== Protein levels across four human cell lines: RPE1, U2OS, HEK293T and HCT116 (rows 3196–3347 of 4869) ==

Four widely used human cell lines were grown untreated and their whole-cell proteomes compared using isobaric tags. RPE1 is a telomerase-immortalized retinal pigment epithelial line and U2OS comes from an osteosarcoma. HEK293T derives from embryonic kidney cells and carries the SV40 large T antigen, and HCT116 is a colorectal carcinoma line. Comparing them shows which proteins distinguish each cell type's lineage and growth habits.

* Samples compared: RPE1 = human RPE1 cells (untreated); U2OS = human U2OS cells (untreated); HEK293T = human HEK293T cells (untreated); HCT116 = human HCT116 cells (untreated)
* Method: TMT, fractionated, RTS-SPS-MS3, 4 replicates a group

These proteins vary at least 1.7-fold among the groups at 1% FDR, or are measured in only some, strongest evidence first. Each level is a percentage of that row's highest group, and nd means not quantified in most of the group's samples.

* FXN – Frataxin, mitochondrial; RPE1 = 38, U2OS = 61, HEK293T = 100, HCT116 = 63
* UFM1 – Ubiquitin-fold modifier 1; RPE1 = 100, U2OS = 96, HEK293T = 49, HCT116 = 41
* ACBD3 – Golgi resident protein GCP60; RPE1 = 69, U2OS = 48, HEK293T = 100, HCT116 = 53
* ARNT – Aryl hydrocarbon receptor nuclear translocator; RPE1 = 39, U2OS = 57, HEK293T = 100, HCT116 = 49
* DNAJC13 – DnaJ homolog subfamily C member 13; RPE1 = 100, U2OS = 66, HEK293T = 52, HCT116 = 56
* CCDC97 – Coiled-coil domain-containing protein 97; RPE1 = 41, U2OS = 74, HEK293T = 100, HCT116 = 57
* PTGES2 – Prostaglandin E synthase 2; RPE1 = 48, U2OS = 60, HEK293T = 47, HCT116 = 100
* UBE3B – Ubiquitin-protein ligase E3B; RPE1 = 100, U2OS = 37, HEK293T = 64, HCT116 = 75
* TDP2 – Tyrosyl-DNA phosphodiesterase 2; RPE1 = 40, U2OS = 42, HEK293T = 100, HCT116 = 67
* TOMM34 – Mitochondrial import receptor subunit TOM34; RPE1 = 100, U2OS = 87, HEK293T = 46, HCT116 = 72
* YWHAZ – 14-3-3 protein zeta/delta; RPE1 = 70, U2OS = 84, HEK293T = 46, HCT116 = 100
* POLE – DNA polymerase epsilon catalytic subunit A; RPE1 = 49, U2OS = 68, HEK293T = 100, HCT116 = 96
* MINDY3 – Ubiquitin carboxyl-terminal hydrolase MINDY-3; RPE1 = 44, U2OS = 55, HEK293T = 100, HCT116 = 43
* ASB6 – Ankyrin repeat and SOCS box protein 6; RPE1 = 50, U2OS = 51, HEK293T = 93, HCT116 = 100
* CAMK1D – Calcium/calmodulin-dependent protein kinase type 1D; RPE1 = 100, U2OS = 89, HEK293T = 63, HCT116 = 48
* PI4K2A – Phosphatidylinositol 4-kinase type 2-alpha; RPE1 = 100, U2OS = 73, HEK293T = 48, HCT116 = 56
* TSC2 – Tuberin; RPE1 = 74, U2OS = 52, HEK293T = 100, HCT116 = 55
* CNNM3 – Metal transporter CNNM3; RPE1 = 53, U2OS = 92, HEK293T = 100, HCT116 = 57
* RSRC1 – Serine/Arginine-related protein 53; RPE1 = 46, U2OS = 57, HEK293T = 100, HCT116 = 76
* TTK – Dual specificity protein kinase TTK; RPE1 = 61, U2OS = 45, HEK293T = 100, HCT116 = 51
* TRAFD1 – TRAF-type zinc finger domain-containing protein 1; RPE1 = 52, U2OS = 42, HEK293T = 100, HCT116 = 66
* DOCK1 – Dedicator of cytokinesis protein 1; RPE1 = 100, U2OS = 51, HEK293T = 75, HCT116 = 86
* MKI67 – Proliferation marker protein Ki-67; RPE1 = 81, U2OS = 56, HEK293T = 36, HCT116 = 100
* SVBP – Small vasohibin-binding protein; RPE1 = 65, U2OS = 100, HEK293T = 65, HCT116 = 36
* DDX55 – ATP-dependent RNA helicase DDX55; RPE1 = 49, U2OS = 73, HEK293T = 90, HCT116 = 100
* CENPI – Centromere protein I; RPE1 = 58, U2OS = 76, HEK293T = 100, HCT116 = 46
* STXBP1 – Syntaxin-binding protein 1; RPE1 = 100, U2OS = 52, HEK293T = 70, HCT116 = 60
* SNX12 – Sorting nexin-12; RPE1 = 100, U2OS = 89, HEK293T = 66, HCT116 = 46
* TIMMDC1 – Complex I assembly factor TIMMDC1, mitochondrial; RPE1 = 59, U2OS = 50, HEK293T = 100, HCT116 = 68
* NDUFV3 – NADH dehydrogenase [ubiquinone] flavoprotein 3, mitochondrial; RPE1 = 100, U2OS = 50, HEK293T = 52, HCT116 = 84
* ZCCHC7 – Zinc finger CCHC domain-containing protein 7; RPE1 = 40, U2OS = 74, HEK293T = 47, HCT116 = 100
* RBMX2 – RNA-binding motif protein, X-linked 2; RPE1 = 49, U2OS = 44, HEK293T = 100, HCT116 = 71
* WDR45 – WD repeat domain phosphoinositide-interacting protein 4; RPE1 = 100, U2OS = 56, HEK293T = 81, HCT116 = 41
* ATRIP – ATR-interacting protein; RPE1 = 54, U2OS = 44, HEK293T = 100, HCT116 = 97
* IFT88 – Intraflagellar transport protein 88 homolog; RPE1 = 100, U2OS = 44, HEK293T = 100, HCT116 = 61
* KDM6A – Lysine-specific demethylase 6A; RPE1 = 57, U2OS = 57, HEK293T = 100, HCT116 = 46
* ENO1 – Alpha-enolase; RPE1 = 74, U2OS = 100, HEK293T = 46, HCT116 = 69
* BMPR1A – Bone morphogenetic protein receptor type-1A; RPE1 = 100, U2OS = 76, HEK293T = 42, HCT116 = 61
* GIT1 – ARF GTPase-activating protein GIT1; RPE1 = 78, U2OS = 57, HEK293T = 48, HCT116 = 100
* RAB5B – Ras-related protein Rab-5B; RPE1 = 100, U2OS = 94, HEK293T = 82, HCT116 = 50
* ELMO2 – Engulfment and cell motility protein 2; RPE1 = 100, U2OS = 88, HEK293T = 64, HCT116 = 48
* PPIH – Peptidyl-prolyl cis-trans isomerase H; RPE1 = 45, U2OS = 93, HEK293T = 76, HCT116 = 100
* JMY – Junction-mediating and -regulatory protein; RPE1 = 48, U2OS = 46, HEK293T = 100, HCT116 = 83
* PPP1R7 – Protein phosphatase 1 regulatory subunit 7; RPE1 = 100, U2OS = 82, HEK293T = 46, HCT116 = 43
* USP19 – Ubiquitin carboxyl-terminal hydrolase 19; RPE1 = 50, U2OS = 72, HEK293T = 100, HCT116 = 94
* ZNF407 – Zinc finger protein 407; RPE1 = 100, U2OS = 95, HEK293T = 41, HCT116 = 89
* ADGRA3 – Adhesion G protein-coupled receptor A3; RPE1 = 98, U2OS = 71, HEK293T = 45, HCT116 = 100
* NCDN – Neurochondrin; RPE1 = 64, U2OS = 47, HEK293T = 100, HCT116 = 59
* LMNB2 – Lamin-B2; RPE1 = 60, U2OS = 63, HEK293T = 48, HCT116 = 100
* EXOC6B – Exocyst complex component 6B; RPE1 = 78, U2OS = 100, HEK293T = 52, HCT116 = 55
* NOP58 – Nucleolar protein 58; RPE1 = 49, U2OS = 69, HEK293T = 82, HCT116 = 100
* WASF2 – Actin-binding protein WASF2; RPE1 = 100, U2OS = 89, HEK293T = 46, HCT116 = 64
* SLC39A10 – Zinc transporter ZIP10; RPE1 = 67, U2OS = 100, HEK293T = 63, HCT116 = 50
* DLST – Dihydrolipoyllysine-residue succinyltransferase component of 2-oxoglutarate dehydrogenase complex, mitochondrial; RPE1 = 85, U2OS = 100, HEK293T = 48, HCT116 = 65
* POGLUT2 – Protein O-glucosyltransferase 2; RPE1 = 100, U2OS = 64, HEK293T = 96, HCT116 = 52
* RFC5 – Replication factor C subunit 5; RPE1 = 47, U2OS = 69, HEK293T = 70, HCT116 = 100
* DGKH – Diacylglycerol kinase eta; RPE1 = 100, U2OS = 42, HEK293T = 86, HCT116 = 53
* BMP2K – BMP-2-inducible protein kinase; RPE1 = 100, U2OS = 64, HEK293T = 49, HCT116 = 63
* CCDC43 – Coiled-coil domain-containing protein 43; RPE1 = 47, U2OS = 62, HEK293T = 100, HCT116 = 56
* PAPOLG – Poly(A) polymerase gamma; RPE1 = 49, U2OS = 77, HEK293T = 100, HCT116 = 73
* HSF1 – Heat shock factor protein 1; RPE1 = 51, U2OS = 100, HEK293T = 47, HCT116 = 86
* SEPTIN8 – Septin-8; RPE1 = 100, U2OS = 86, HEK293T = 65, HCT116 = 51
* FTH1 – Ferritin heavy chain; RPE1 = 100, U2OS = 36, HEK293T = 46, HCT116 = 44
* BICD1 – Protein bicaudal D homolog 1; RPE1 = 100, U2OS = 72, HEK293T = 46, HCT116 = 67
* RAB43 – Ras-related protein Rab-43; RPE1 = 100, U2OS = 89, HEK293T = 49, HCT116 = 53
* EBNA1BP2 – Probable rRNA-processing protein EBP2; RPE1 = 49, U2OS = 71, HEK293T = 69, HCT116 = 100
* HINT2 – Adenosine 5'-monophosphoramidase HINT2; RPE1 = 88, U2OS = 100, HEK293T = 51, HCT116 = 34
* NCOA6 – Nuclear receptor coactivator 6; RPE1 = 76, U2OS = 68, HEK293T = 100, HCT116 = 45
* DARS2 – Aspartate--tRNA ligase, mitochondrial; RPE1 = 53, U2OS = 65, HEK293T = 100, HCT116 = 50
* NELFCD – Negative elongation factor C/D; RPE1 = 44, U2OS = 68, HEK293T = 78, HCT116 = 100
* WDR41 – WD repeat-containing protein 41; RPE1 = 47, U2OS = 58, HEK293T = 100, HCT116 = 52
* GLIPR2 – Golgi-associated plant pathogenesis-related protein 1; RPE1 = 100, U2OS = 69, HEK293T = 35, HCT116 = 34
* MPHOSPH10 – U3 small nucleolar ribonucleoprotein protein MPP10; RPE1 = 51, U2OS = 81, HEK293T = 74, HCT116 = 100
* ZC3H7A – Zinc finger CCCH domain-containing protein 7A; RPE1 = 100, U2OS = 73, HEK293T = 64, HCT116 = 48
* SNX2 – Sorting nexin-2; RPE1 = 49, U2OS = 59, HEK293T = 100, HCT116 = 68
* WDR20 – WD repeat-containing protein 20; RPE1 = 100, U2OS = 45, HEK293T = 47, HCT116 = 56
* DAB2IP – Disabled homolog 2-interacting protein; RPE1 = 100, U2OS = 58, HEK293T = 43, HCT116 = 67
* PIK3R2 – Phosphatidylinositol 3-kinase regulatory subunit beta; RPE1 = 100, U2OS = 49, HEK293T = 66, HCT116 = 84
* SLC25A20 – Mitochondrial carnitine/acylcarnitine carrier protein; RPE1 = 56, U2OS = 38, HEK293T = 100, HCT116 = 44
* ETNK1 – Ethanolamine kinase 1; RPE1 = 61, U2OS = 46, HEK293T = 66, HCT116 = 100
* GDAP1 – Ganglioside-induced differentiation-associated protein 1; RPE1 = 47, U2OS = 76, HEK293T = 83, HCT116 = 100
* MYDGF – Myeloid-derived growth factor; RPE1 = 100, U2OS = 75, HEK293T = 45, HCT116 = 55
* EBAG9 – Receptor-binding cancer antigen expressed on SiSo cells; RPE1 = 51, U2OS = 48, HEK293T = 67, HCT116 = 100
* NCAPD3 – Condensin-2 complex subunit D3; RPE1 = 59, U2OS = 46, HEK293T = 100, HCT116 = 61
* PCIF1 – mRNA (2'-O-methyladenosine-N(6)-)-methyltransferase; RPE1 = 49, U2OS = 100, HEK293T = 47, HCT116 = 65
* HEATR6 – HEAT repeat-containing protein 6; RPE1 = 48, U2OS = 91, HEK293T = 69, HCT116 = 100
* DIPK1A – Divergent protein kinase domain 1A; RPE1 = 100, U2OS = 97, HEK293T = 45, HCT116 = 43
* STXBP4 – Syntaxin-binding protein 4; RPE1 = 48, U2OS = 46, HEK293T = 100, HCT116 = 70
* CDK5RAP1 – Mitochondrial tRNA methylthiotransferase CDK5RAP1; RPE1 = 49, U2OS = 96, HEK293T = 72, HCT116 = 100
* PASK – PAS domain-containing serine/threonine-protein kinase; RPE1 = 48, U2OS = 49, HEK293T = 86, HCT116 = 100
* SPAG1 – Sperm-associated antigen 1; RPE1 = 100, U2OS = 84, HEK293T = 49, HCT116 = 91
* NELFA – Negative elongation factor A; RPE1 = 49, U2OS = 62, HEK293T = 79, HCT116 = 100
* BTBD2 – BTB/POZ domain-containing protein 2; RPE1 = 82, U2OS = 44, HEK293T = 91, HCT116 = 100
* MBLAC1 – Metallo-beta-lactamase domain-containing protein 1; RPE1 = 96, U2OS = 100, HEK293T = 51, HCT116 = 43
* AAMP – Angio-associated migratory cell protein; RPE1 = 51, U2OS = 52, HEK293T = 100, HCT116 = 62
* NUDT16 – U8 snoRNA-decapping enzyme; RPE1 = 86, U2OS = 47, HEK293T = 100, HCT116 = 36
* NDOR1 – NADPH-dependent diflavin oxidoreductase 1; RPE1 = 100, U2OS = 86, HEK293T = 57, HCT116 = 50
* ZC3H3 – Zinc finger CCCH domain-containing protein 3; RPE1 = 41, U2OS = 85, HEK293T = 56, HCT116 = 100
* PGRMC2 – Membrane-associated progesterone receptor component 2; RPE1 = 100, U2OS = 92, HEK293T = 87, HCT116 = 52
* POLR1B – DNA-directed RNA polymerase I subunit RPA2; RPE1 = 48, U2OS = 78, HEK293T = 93, HCT116 = 100
* TBCB – Tubulin-folding cofactor B; RPE1 = 71, U2OS = 100, HEK293T = 54, HCT116 = 46
* NCOR1 – Nuclear receptor corepressor 1; RPE1 = 100, U2OS = 70, HEK293T = 70, HCT116 = 47
* ERP29 – Endoplasmic reticulum resident protein 29; RPE1 = 74, U2OS = 100, HEK293T = 36, HCT116 = 57
* FRA10AC1 – Protein FRA10AC1; RPE1 = 52, U2OS = 50, HEK293T = 100, HCT116 = 88
* ARF4 – ADP-ribosylation factor 4; RPE1 = 100, U2OS = 69, HEK293T = 43, HCT116 = 49
* TUT4 – Terminal uridylyltransferase 4; RPE1 = 54, U2OS = 81, HEK293T = 100, HCT116 = 54
* SYPL1 – Synaptophysin-like protein 1; RPE1 = 79, U2OS = 100, HEK293T = 39, HCT116 = 65
* DDX42 – ATP-dependent RNA helicase DDX42; RPE1 = 52, U2OS = 61, HEK293T = 57, HCT116 = 100
* IRF2BP2 – Interferon regulatory factor 2-binding protein 2; RPE1 = 99, U2OS = 85, HEK293T = 100, HCT116 = 46
* ALG2 – Alpha-1,3/1,6-mannosyltransferase ALG2; RPE1 = 100, U2OS = 78, HEK293T = 45, HCT116 = 93
* ANP32A – Acidic leucine-rich nuclear phosphoprotein 32 family member A; RPE1 = 44, U2OS = 100, HEK293T = 75, HCT116 = 70
* STXBP3 – Syntaxin-binding protein 3; RPE1 = 80, U2OS = 80, HEK293T = 100, HCT116 = 45
* CASK – Peripheral plasma membrane protein CASK; RPE1 = 50, U2OS = 100, HEK293T = 70, HCT116 = 68
* PITPNB – Phosphatidylinositol transfer protein beta isoform; RPE1 = 48, U2OS = 100, HEK293T = 61, HCT116 = 45
* AHCYL1 – S-adenosylhomocysteine hydrolase-like protein 1; RPE1 = 91, U2OS = 100, HEK293T = 77, HCT116 = 52
* TRIM3 – Tripartite motif-containing protein 3; RPE1 = 94, U2OS = 100, HEK293T = 47, HCT116 = 45
* ATP6V1B2 – V-type proton ATPase subunit B, brain isoform; RPE1 = 100, U2OS = 61, HEK293T = 53, HCT116 = 57
* TBCA – Tubulin-specific chaperone A; RPE1 = 59, U2OS = 50, HEK293T = 100, HCT116 = 87
* UBXN6 – UBX domain-containing protein 6; RPE1 = 100, U2OS = 69, HEK293T = 46, HCT116 = 44
* THOC3 – THO complex subunit 3; RPE1 = 41, U2OS = 54, HEK293T = 100, HCT116 = 54
* PGM3 – Phosphoacetylglucosamine mutase; RPE1 = 100, U2OS = 53, HEK293T = 57, HCT116 = 61
* CTNNB1 – Catenin beta-1; RPE1 = 100, U2OS = 66, HEK293T = 48, HCT116 = 95
* PRIM2 – DNA primase large subunit; RPE1 = 50, U2OS = 79, HEK293T = 100, HCT116 = 83
* RAP1B – Ras-related protein Rap-1b; RPE1 = 100, U2OS = 68, HEK293T = 46, HCT116 = 46
* RCC2 – Protein RCC2; RPE1 = 48, U2OS = 82, HEK293T = 100, HCT116 = 94
* VTI1A – Vesicle transport through interaction with t-SNAREs homolog 1A; RPE1 = 79, U2OS = 50, HEK293T = 47, HCT116 = 100
* DIPK2A – Divergent protein kinase domain 2A; RPE1 = 100, U2OS = 42, HEK293T = 76, HCT116 = 60
* RABL3 – Rab-like protein 3; RPE1 = 100, U2OS = 74, HEK293T = 64, HCT116 = 35
* TOMM20 – Mitochondrial import receptor subunit TOM20 homolog; RPE1 = 51, U2OS = 55, HEK293T = 99, HCT116 = 100
* EML4 – Echinoderm microtubule-associated protein-like 4; RPE1 = 52, U2OS = 100, HEK293T = 78, HCT116 = 72
* LRRC42 – Leucine-rich repeat-containing protein 42; RPE1 = 49, U2OS = 75, HEK293T = 46, HCT116 = 100
* RRP1 – Ribosomal RNA processing protein 1 homolog A; RPE1 = 47, U2OS = 63, HEK293T = 97, HCT116 = 100
* MTBP – Mdm2-binding protein; RPE1 = 38, U2OS = 47, HEK293T = 78, HCT116 = 100
* RBM23 – Probable RNA-binding protein 23; RPE1 = 47, U2OS = 39, HEK293T = 100, HCT116 = 50
* NPLOC4 – Nuclear protein localization protein 4 homolog; RPE1 = 89, U2OS = 100, HEK293T = 53, HCT116 = 99
* AP1G2 – AP-1 complex subunit gamma-like 2; RPE1 = 43, U2OS = 94, HEK293T = 53, HCT116 = 100
* GARS1 – Glycine--tRNA ligase; RPE1 = 68, U2OS = 100, HEK293T = 52, HCT116 = 84
* DPH1 – 2-(3-amino-3-carboxypropyl)histidine synthase subunit 1; RPE1 = 52, U2OS = 57, HEK293T = 100, HCT116 = 85
* AP3B1 – AP-3 complex subunit beta-1; RPE1 = 100, U2OS = 53, HEK293T = 74, HCT116 = 95
* ADI1 – Acireductone dioxygenase; RPE1 = 77, U2OS = 29, HEK293T = 100, HCT116 = 39
* ENAH – Protein enabled homolog; RPE1 = 52, U2OS = 97, HEK293T = 100, HCT116 = 54
* NADK – NAD kinase; RPE1 = 100, U2OS = 48, HEK293T = 67, HCT116 = 88
* AKT2 – RAC-beta serine/threonine-protein kinase; RPE1 = 100, U2OS = 77, HEK293T = 57, HCT116 = 51
* FBXW5 – F-box/WD repeat-containing protein 5; RPE1 = 100, U2OS = 73, HEK293T = 37, HCT116 = 72
* GOT1 – Aspartate aminotransferase, cytoplasmic; RPE1 = 95, U2OS = 86, HEK293T = 53, HCT116 = 100
* TTI2 – TELO2-interacting protein 2; RPE1 = 51, U2OS = 61, HEK293T = 54, HCT116 = 100
* PRKAB2 – 5'-AMP-activated protein kinase subunit beta-2; RPE1 = 52, U2OS = 100, HEK293T = 55, HCT116 = 42
* IL27RA – Interleukin-27 receptor subunit alpha; RPE1 = 41, U2OS = 99, HEK293T = 42, HCT116 = 100
* SOD2 – Superoxide dismutase [Mn], mitochondrial; RPE1 = 50, U2OS = 100, HEK293T = 80, HCT116 = 67
* RAP1GDS1 – Rap1 GTPase-GDP dissociation stimulator 1; RPE1 = 100, U2OS = 53, HEK293T = 56, HCT116 = 70
* FUNDC2 – FUN14 domain-containing protein 2; RPE1 = 63, U2OS = 96, HEK293T = 100, HCT116 = 42
* RNF10 – E3 ubiquitin-protein ligase RNF10; RPE1 = 39, U2OS = 46, HEK293T = 86, HCT116 = 100